**Proteome of mouse naive embryonic stem cells and epiblast-like cells lacking TET1, TET2 or both (1 to 234 of 1171)**

TET1 and TET2 are dioxygenases that oxidize 5-methylcytosine in DNA to 5-hydroxymethylcytosine and further to 5-formyl- and 5-carboxylcytosine, intermediates of active DNA demethylation. Mouse J1 embryonic stem cells were kept in the naive state with 2i inhibitors and LIF. They were then differentiated for 48 h with FGF2 and activin A into epiblast-like cells, which model the primed epiblast. Wild-type cells were profiled alongside CRISPR-generated Tet1, Tet2 and Tet1/Tet2 double knockout lines at both stages. TET2's downregulation on differentiation had been taken to argue against a role in the peri-implantation epiblast. Against that view, the study found that TET2 accounts for most 5-formylcytosine formation in both naive and primed cells.

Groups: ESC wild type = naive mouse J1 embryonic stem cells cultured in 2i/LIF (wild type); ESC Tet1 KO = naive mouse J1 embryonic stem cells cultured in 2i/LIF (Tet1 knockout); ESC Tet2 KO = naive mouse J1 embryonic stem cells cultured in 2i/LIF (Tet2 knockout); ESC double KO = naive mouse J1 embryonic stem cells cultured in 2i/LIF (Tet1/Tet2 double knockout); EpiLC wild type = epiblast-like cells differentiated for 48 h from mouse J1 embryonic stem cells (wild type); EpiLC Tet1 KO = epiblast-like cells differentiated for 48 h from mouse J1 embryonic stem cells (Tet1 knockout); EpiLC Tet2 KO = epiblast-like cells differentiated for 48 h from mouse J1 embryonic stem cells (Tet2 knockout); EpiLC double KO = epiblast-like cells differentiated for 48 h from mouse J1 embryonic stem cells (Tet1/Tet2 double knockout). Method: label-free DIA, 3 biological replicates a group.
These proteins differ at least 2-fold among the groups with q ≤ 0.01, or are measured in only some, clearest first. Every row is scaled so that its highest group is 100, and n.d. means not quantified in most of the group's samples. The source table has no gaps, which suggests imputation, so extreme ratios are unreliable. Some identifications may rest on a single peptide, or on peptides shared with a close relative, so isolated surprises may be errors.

gene name,name,ESC wild type,ESC Tet1 KO,ESC Tet2 KO,ESC double KO,EpiLC wild type,EpiLC Tet1 KO,EpiLC Tet2 KO,EpiLC double KO
Fabp3,"Fatty acid-binding protein, heart",63,100,87,61,4,7,7,6
Tcl1a,T-cell leukemia/lymphoma protein 1A,66,79,68,100,3,2,4,3
Ak4,"Adenylate kinase 4, mitochondrial",24,46,35,100,6,11,9,20
Ca2,Carbonic anhydrase 2,5,11,9,13,95,59,87,100
Dnmt3a,DNA (cytosine-5)-methyltransferase 3A,2,2,2,1,96,100,67,76
Gjb3,Gap junction beta-3 protein,79,100,56,75,2,4,3,3
Ckb,Creatine kinase B-type,71,84,100,82,12,12,19,13
Macroh2a1,Core histone macro-H2A.1,74,92,97,100,12,12,16,16
S100a6,Protein S100-A6,2,<1,11,4,49,31,100,66
Hexb,Beta-hexosaminidase subunit beta,71,100,38,93,10,12,4,12
Prdx6,Peroxiredoxin-6,12,17,29,12,51,100,97,60
Vim,Vimentin,62,100,60,54,14,18,19,11
Limd2,LIM domain-containing protein 2,17,15,12,20,100,64,72,74
Plcg2,"1-phosphatidylinositol 4,5-bisphosphate phosphodiesterase gamma-2",13,9,12,14,100,75,91,64
Crip2,Cysteine-rich protein 2,24,11,30,17,100,58,89,65
Upp1,Uridine phosphorylase 1,62,86,71,100,12,18,16,20
Tpm2,Tropomyosin beta chain,14,12,18,22,74,100,69,91
Hmgcs1,"Hydroxymethylglutaryl-CoA synthase, cytoplasmic",17,13,15,18,98,81,100,65
Emb,Embigin,18,22,23,16,83,100,83,86
Myof,Myoferlin,84,86,100,74,11,13,25,14
Mtarc2,Mitochondrial amidoxime reducing component 2,47,69,58,100,12,19,12,21
Ina,Alpha-internexin,12,17,17,8,85,89,100,65
Krt8,"Keratin, type II cytoskeletal 8",19,12,55,41,29,34,100,46
Lmna,Prelamin-A/C,77,51,100,40,28,13,61,19
Lin28b,Protein lin-28 homolog B,18,13,18,3,79,100,58,70
Fbxo15,F-box only protein 15,82,89,98,100,4,2,7,5
Cd9,CD9 antigen,81,88,100,79,16,14,23,16
Isyna1,Inositol-3-phosphate synthase 1,18,15,25,21,100,79,91,75
Ephx2,Bifunctional epoxide hydrolase 2,45,100,84,100,8,11,15,15
Ckmt1,"Creatine kinase U-type, mitochondrial",65,64,100,73,6,4,11,9
Alpl,"Alkaline phosphatase, tissue-nonspecific isozyme",88,100,96,96,17,19,27,20
Otx2,Homeobox protein OTX2,8,13,14,29,98,64,74,100
Chmp4c,Charged multivesicular body protein 4c,58,62,75,100,19,5,22,15
Slc2a3,"Solute carrier family 2, facilitated glucose transporter member 3",54,84,59,100,9,9,14,19
Psmb10,Proteasome subunit beta type-10,9,8,16,12,74,31,100,61
Tdh,"L-threonine 3-dehydrogenase, mitochondrial",93,100,80,90,17,16,18,18
Ldhb,L-lactate dehydrogenase B chain,60,100,54,52,20,31,17,18
Bst2,Bone marrow stromal antigen 2,16,15,36,11,96,60,100,90
Acot9,"Acyl-coenzyme A thioesterase 9, mitochondrial",100,80,86,74,24,18,24,20
Serpinb6c,"Serine (or cysteine) peptidase inhibitor, clade B, member 6c",75,78,100,46,8,12,10,2
Slc44a1,Choline transporter-like protein 1,56,70,80,100,14,11,15,18
Acot13,Acyl-coenzyme A thioesterase 13,91,100,88,98,27,19,21,21
Cnn2,Calponin-2,20,14,29,20,77,62,100,76
Zfp185,Zinc finger protein 185,32,6,15,14,100,46,76,68
Hspb8,Heat shock protein beta-8,64,81,100,89,12,21,37,24
Enpp3,Ectonucleotide pyrophosphatase/phosphodiesterase family member 3,21,24,19,21,77,92,93,100
Adk,Adenosine kinase,29,20,22,21,100,60,59,61
Lima1,LIM domain and actin-binding protein 1,67,71,100,80,21,18,29,24
Ube2s,Ubiquitin-conjugating enzyme E2 S,19,14,14,16,83,82,100,93
Mt2,Metallothionein-2,15,9,14,8,75,42,100,44
Mybl2,Myb-related protein B,58,88,79,100,16,10,19,14
Niban1,Protein Niban 1,23,25,100,17,18,19,51,14
Ddah2,Putative hydrolase DDAH2,61,76,75,100,19,17,18,21
Acsl4,Long-chain-fatty-acid--CoA ligase 4,17,15,18,23,93,84,77,100
Bicral,BRD4-interacting chromatin-remodeling complex-associated protein-like,100,98,81,86,11,13,42,16
Mthfd1l,"Monofunctional C1-tetrahydrofolate synthase, mitochondrial",100,30,27,30,20,21,18,21
Smtnl2,Smoothelin-like protein 2,53,67,69,100,8,12,16,18
Map1b,Microtubule-associated protein 1B,38,35,37,25,100,93,87,78
Asns,Asparagine synthetase [glutamine-hydrolyzing],82,92,100,100,25,23,34,27
Hk1,Hexokinase-1,71,90,100,90,23,29,32,28
H2bc1,Histone H2B type 1-A,14,12,36,13,100,68,62,85
Idh2,"Isocitrate dehydrogenase [NADP], mitochondrial",75,100,66,78,23,28,23,26
Acss1,"Acetyl-coenzyme A synthetase 2-like, mitochondrial",67,100,74,55,10,14,11,12
Calb2,Calretinin,49,48,84,100,10,12,13,12
Esrrb,Steroid hormone receptor ERR2,89,95,86,100,8,10,8,6
Xaf1,XIAP-associated factor 1,75,74,84,100,9,9,4,6
Jup,Junction plakoglobin,100,96,86,90,23,18,36,26
H1-6,Histone H1t,34,13,38,11,100,38,38,27
Jmjd1c,Probable JmjC domain-containing histone demethylation protein 2C,40,32,19,29,85,100,75,93
Clybl,"Citramalyl-CoA lyase, mitochondrial",87,97,88,100,28,29,22,27
Vat1,Synaptic vesicle membrane protein VAT-1 homolog,92,96,82,100,33,26,34,31
Anxa5,Annexin A5,58,46,100,54,23,17,44,25
Cdt1,DNA replication factor Cdt1,91,65,100,74,23,7,23,17
Pmel,Melanocyte protein PMEL,100,26,14,20,9,12,8,10
Mvp,Major vault protein,49,29,76,23,74,52,100,43
Susd2,Sushi domain-containing protein 2,50,59,100,75,10,11,13,10
Sox2,SRY (sex determining region Y)-box 2,72,95,88,100,27,24,27,26
Mt1,Metallothionein-1,22,10,13,7,100,54,97,69
Ajuba,LIM domain-containing protein ajuba,32,17,30,25,76,100,76,100
Rhpn2,Rhophilin-2,19,15,27,15,84,100,100,98
Lgals1,Galectin-1,53,45,100,30,33,20,58,20
Cltb,Clathrin light chain B,87,92,100,77,28,28,36,24
Capn1,Calpain-1 catalytic subunit,88,79,100,92,28,20,42,32
Palm3,Paralemmin-3,51,22,91,24,63,40,100,57
Igf2bp2,Insulin-like growth factor 2 mRNA-binding protein 2,68,100,63,95,23,33,30,30
Timm21,Mitochondrial import inner membrane translocase subunit Tim21,32,33,15,29,100,99,83,98
Pten,"Phosphatidylinositol 3,4,5-trisphosphate 3-phosphatase and dual-specificity protein phosphatase PTEN",15,11,19,15,95,100,71,99
Lrrc34,Leucine-rich repeat-containing protein 34,62,100,73,89,14,13,12,12
Mov10,Putative helicase MOV-10,87,100,89,69,22,18,25,25
Itga3,Integrin alpha-3,9,7,19,11,80,93,100,81
Lap3,Cytosol aminopeptidase,98,100,86,86,26,25,25,25
Cbr3,Carbonyl reductase [NADPH] 3,32,39,40,20,68,92,100,64
Soat1,Sterol O-acyltransferase 1,14,15,18,17,80,100,92,100
Ftl1,Ferritin light chain 1,68,44,100,36,25,24,42,23
Amt,"Aminomethyltransferase, mitochondrial",82,100,75,68,31,29,30,23
Zic2,Zinc finger protein ZIC 2,41,40,22,16,65,100,63,64
Aldh1b1,"Aldehyde dehydrogenase X, mitochondrial",76,80,100,79,20,41,59,36
Ctsb,Cathepsin B,68,100,82,98,22,29,29,29
Fam25a,Protein FAM25A,100,81,82,88,24,23,45,32
Fah,Fumarylacetoacetase,100,60,68,60,41,23,28,27
Myo18a,Unconventional myosin-XVIIIa,59,66,100,70,23,16,32,24
Lgals3,Galectin-3,100,73,48,48,26,25,32,21
Zcchc3,Zinc finger CCHC domain-containing protein 3,31,27,34,22,100,91,80,80
Tigar,"Fructose-2,6-bisphosphatase TIGAR",100,74,92,44,20,15,27,19
Echdc2,"Enoyl-CoA hydratase domain-containing protein 2, mitochondrial",75,91,67,100,23,25,25,36
Endog,"Endonuclease G, mitochondrial",8,15,6,54,55,67,100,87
Epcam,Epithelial cell adhesion molecule,22,22,35,53,95,98,100,95
Npl,N-acetylneuraminate lyase,66,70,90,100,27,19,34,41
Epb41l1,Band 4.1-like protein 1,59,61,100,58,20,18,37,28
Utf1,Undifferentiated embryonic cell transcription factor 1,26,32,23,35,72,91,96,100
Nherf1,Na(+)/H(+) exchange regulatory cofactor NHE-RF1,30,40,38,39,75,100,92,94
Qser1,Glutamine and serine-rich protein 1,44,31,33,25,100,91,96,95
Ass1,Argininosuccinate synthase,100,97,98,96,35,30,40,33
Dbn1,Drebrin,22,24,16,33,94,100,62,80
Ahnak,AHNAK nucleoprotein,88,77,81,100,20,19,24,18
Ttc39b,Tetratricopeptide repeat protein 39B,85,100,89,100,14,12,87,16
Dusp9,Dual specificity protein phosphatase,32,11,21,11,65,97,100,69
Uap1l1,UDP-N-acetylhexosamine pyrophosphorylase-like protein 1,91,93,90,100,25,26,19,34
Ifitm3,Interferon-induced transmembrane protein 3,55,94,100,86,28,23,40,24
Mtm1,Myotubularin,52,78,100,66,18,20,9,15
Eps8l2,Epidermal growth factor receptor kinase substrate 8-like protein 2,35,27,100,54,14,11,10,9
Hmox1,Heme oxygenase 1,39,27,38,33,84,63,100,72
Sod2,"Superoxide dismutase [Mn], mitochondrial",85,100,90,96,33,34,34,30
Ifrd1,Interferon-related developmental regulator 1,24,26,38,21,77,100,88,89
Septin9,Septin-9,100,90,95,77,30,34,44,37
Gsto1,Glutathione S-transferase omega-1,20,20,30,21,84,82,100,99
Acads,"Short-chain specific acyl-CoA dehydrogenase, mitochondrial",82,90,91,100,32,39,38,39
Tex264,Testis-expressed protein 264 homolog,50,89,97,100,15,18,55,10
Acaa2,"3-ketoacyl-CoA thiolase, mitochondrial",68,84,89,100,28,29,27,33
Zic3,Zinc finger protein ZIC 3,39,36,21,32,97,78,98,100
Phf6,PHD finger protein 6,56,41,43,19,100,83,89,80
Triml2,Tripartite motif family-like 2,92,56,100,70,43,19,54,32
Cep55,Centrosomal protein of 55 kDa,100,84,85,75,27,27,43,32
Mgmt,Methylated-DNA--protein-cysteine methyltransferase,63,28,100,16,27,12,37,12
Gm20939,,87,100,11,68,9,3,8,15
S100a10,Protein S100-A10,17,19,89,100,11,12,37,28
Rpp25l,Ribonuclease P protein subunit p25-like protein,26,22,28,26,100,90,84,84
Gna13,Guanine nucleotide-binding protein subunit alpha-13,82,99,92,100,27,28,32,37
Cpt1a,"Carnitine O-palmitoyltransferase 1, liver isoform",86,100,95,90,17,15,16,18
Slc25a20,Mitochondrial carnitine/acylcarnitine carrier protein,53,86,91,100,14,17,15,20
Ephx1,Epoxide hydrolase 1,94,94,97,100,22,25,22,17
Peg10,Retrotransposon-derived protein PEG10,3,3,3,3,82,4,100,72
Fabp5,Fatty acid-binding protein 5,26,24,34,36,100,83,94,77
Gpa33,Cell surface A33 antigen,60,92,72,100,21,21,18,29
Ehhadh,Peroxisomal bifunctional enzyme,82,75,80,100,28,17,31,43
Aldh1l1,Cytosolic 10-formyltetrahydrofolate dehydrogenase,62,83,100,75,13,18,24,14
Kdm3a,Lysine-specific demethylase 3A,98,81,78,100,26,26,37,38
Sh3bgrl,Adapter Sh3bgrl,47,15,19,11,100,31,39,22
Naga,Alpha-N-acetylgalactosaminidase,36,31,100,53,11,11,15,7
Cep170b,Centrosomal protein of 170 kDa protein B,100,91,48,15,62,63,60,57
Lrp2,Low-density lipoprotein receptor-related protein 2,11,15,9,11,54,100,70,92
Atp2a3,Sarcoplasmic/endoplasmic reticulum calcium ATPase 3,84,100,84,94,18,16,24,27
Tet1,Methylcytosine dioxygenase TET1,88,16,100,6,68,12,79,7
Rpl22l1,Ribosomal protein eL22-like 1,35,20,43,44,77,57,100,67
Znrd2,Protein ZNRD2,25,27,25,29,84,100,74,89
Tbc1d13,TBC1 domain family member 13,78,96,75,100,27,29,34,39
Naprt,Nicotinate phosphoribosyltransferase,13,21,100,14,62,78,56,56
Nipsnap3b,Protein NipSnap homolog 3B,89,100,82,77,35,28,38,25
Kpna2,Importin subunit alpha-1,42,33,37,35,88,76,100,78
Ppt1,Palmitoyl-protein thioesterase 1,100,64,75,54,17,19,18,19
Pgm2,Phosphopentomutase,70,100,96,81,29,37,39,33
Prph,Peripherin,14,5,63,7,28,47,100,24
Acadm,"Medium-chain specific acyl-CoA dehydrogenase, mitochondrial",81,93,86,100,35,36,30,34
S100a11,Protein S100-A11,89,87,100,87,27,25,37,29
Cryz,Quinone oxidoreductase,58,67,69,100,26,28,26,31
Cd81,CD81 antigen,100,92,98,75,14,15,21,17
Kank2,KN motif and ankyrin repeat domain-containing protein 2,100,95,95,92,31,34,33,37
Rps6ka6,Ribosomal protein S6 kinase alpha-6,23,22,18,20,90,84,100,97
Zyx,Zyxin,15,12,16,24,100,94,73,82
Arhgap8,Rho GTPase-activating protein 8,27,22,94,74,15,14,100,79
Slc16a3,Monocarboxylate transporter 4,28,24,32,47,100,95,90,89
E2f4,Transcription factor E2F4,52,26,46,52,93,70,100,87
Decr1,"2,4-dienoyl-CoA reductase [(3E)-enoyl-CoA-producing], mitochondrial",72,91,78,100,38,30,28,42
Rpl10l,Large ribosomal subunit protein uL16-like,98,10,100,8,11,6,79,10
Itpk1,Inositol-tetrakisphosphate 1-kinase,100,82,75,95,27,24,45,33
Psma8,Proteasome subunit alpha type-8,49,8,100,7,8,5,5,9
Tp53bp1,TP53-binding protein 1,34,34,45,31,83,100,85,86
Rpp25,Ribonuclease P protein subunit p25,97,94,99,100,46,33,49,40
Septin1,Septin-1,86,100,88,93,34,32,36,37
Nqo1,NAD(P)H dehydrogenase [quinone] 1,76,34,65,34,76,43,100,38
Snx6,Sorting nexin-6,74,80,93,100,47,31,39,36
Ndrg2,Protein NDRG2,68,64,81,100,36,7,36,47
Ifi30,Gamma-interferon-inducible lysosomal thiol reductase,68,42,100,47,34,23,46,24
Chchd10,Coiled-coil-helix-coiled-coil-helix domain containing 10,65,72,100,92,34,29,58,37
Gaa,Lysosomal alpha-glucosidase,86,82,100,100,23,23,21,13
Mcee,"Methylmalonyl-CoA epimerase, mitochondrial",73,100,68,67,29,37,24,28
Vrtn,Vertnin,7,8,9,7,91,100,99,88
Ugdh,UDP-glucose 6-dehydrogenase,47,38,31,38,100,72,90,62
Glb1,Beta-galactosidase,81,92,96,100,9,53,49,44
Ifitm1,Interferon-induced transmembrane protein 1,62,100,70,86,11,5,14,11
Cyrib,CYFIP-related Rac1 interactor B,57,72,100,65,28,29,45,30
Gli2,Zinc finger protein GLI2,87,100,76,80,24,22,22,13
Exoc6b,Exocyst complex component 6B,83,100,87,94,11,16,14,17
Basp1,Brain acid soluble protein 1,28,24,29,26,73,66,91,100
Plec,Plectin,54,56,100,55,35,33,76,31
Prps2,Ribose-phosphate pyrophosphokinase 2,26,43,26,22,76,100,77,83
Pfkp,"ATP-dependent 6-phosphofructokinase, platelet type",68,85,76,100,30,33,38,39
Zfp532,Zinc finger protein 532,42,33,32,25,75,76,95,100
Rhox5,Homeobox protein Rhox5,10,12,40,15,49,39,100,35
Erlin2,Erlin-2,100,61,78,66,39,31,45,41
Necap2,Adaptin ear-binding coat-associated protein 2,76,90,73,100,36,16,44,26
Gss,Glutathione synthetase,86,91,100,63,31,37,45,27
Psap,Prosaposin,75,88,100,94,34,38,50,49
Eif4enif1,Eukaryotic translation initiation factor 4E transporter,100,92,55,8,8,8,9,8
Lef1,Lymphoid enhancer-binding factor 1,12,21,27,19,80,100,40,92
Tle5,TLE family member 5,72,81,86,100,19,12,26,36
Ca4,Carbonic anhydrase 4,17,18,3,11,86,73,74,100
Stat3,Signal transducer and activator of transcription 3,100,80,89,90,37,12,17,20
Incenp,Inner centromere protein,27,35,36,30,77,67,100,77
Nipsnap2,Protein NipSnap homolog 2,88,90,77,100,30,25,24,30
Kat6b,Histone acetyltransferase KAT6B,87,89,100,85,35,30,22,19
Sqstm1,Sequestosome-1,51,46,64,27,47,71,100,71
Scpep1,Retinoid-inducible serine carboxypeptidase,76,77,100,70,35,33,48,35
Stat1,Signal transducer and activator of transcription 1,100,84,91,84,45,21,41,34
Ckap4,Cytoskeleton-associated protein 4,74,100,71,76,34,39,36,37
Cradd,Death domain-containing protein CRADD,85,64,100,64,39,24,48,34
Apoe,Apolipoprotein E,97,91,96,100,40,22,71,30
Sun2,SUN domain-containing protein 2,18,15,100,25,21,8,32,18
Snx18,Sorting nexin,74,76,99,100,32,39,28,32
Tpp2,Tripeptidyl-peptidase 2,21,54,64,63,88,100,78,68
Csnk1e,Casein kinase I isoform epsilon,70,56,100,79,41,16,48,28
Fads2,Acyl-CoA 6-desaturase,37,30,34,27,82,100,92,93
Ube2c,Ubiquitin-conjugating enzyme E2 C,46,33,32,41,97,83,99,100
Capns1,Calpain small subunit 1,73,73,100,87,43,33,57,46
Pgpep1,Pyroglutamyl-peptidase 1,81,61,100,83,36,26,36,37
Fdps,Farnesyl pyrophosphate synthase,47,34,44,35,100,67,96,66
Wdr73,Integrator complex assembly factor WDR73,22,40,41,36,100,97,93,88
Aurka,Aurora kinase A,11,14,9,14,100,16,98,76
Pgrmc1,Membrane-associated progesterone receptor component 1,58,58,43,33,86,95,100,64
Rfx2,DNA-binding protein RFX2,45,68,80,100,22,24,16,14
Alg13,UDP-N-acetylglucosamine transferase subunit ALG13,87,97,100,70,26,29,37,31
Ptgr2,Prostaglandin reductase 2,72,61,96,100,7,7,6,15
Etfb,Electron transfer flavoprotein subunit beta,86,100,90,93,38,46,36,42
Pnkd,Paroxysmal nonkinesiogenic dyskinesia,47,59,70,100,18,19,25,14

The main split in these profiles is between developmental stages rather than genotypes. Naive markers such as Fbxo15, Tcl1a, Alpl and Upp1 are high in every embryonic stem cell group and low after differentiation, while the de novo methyltransferase Dnmt3a, Lin28b and alpha-internexin rise sharply in epiblast-like cells. The knockouts are separately derived clonal lines, so differences between genotypes within a stage, such as the higher Ak4 in double knockout stem cells, may partly reflect clonal variation rather than loss of TET activity.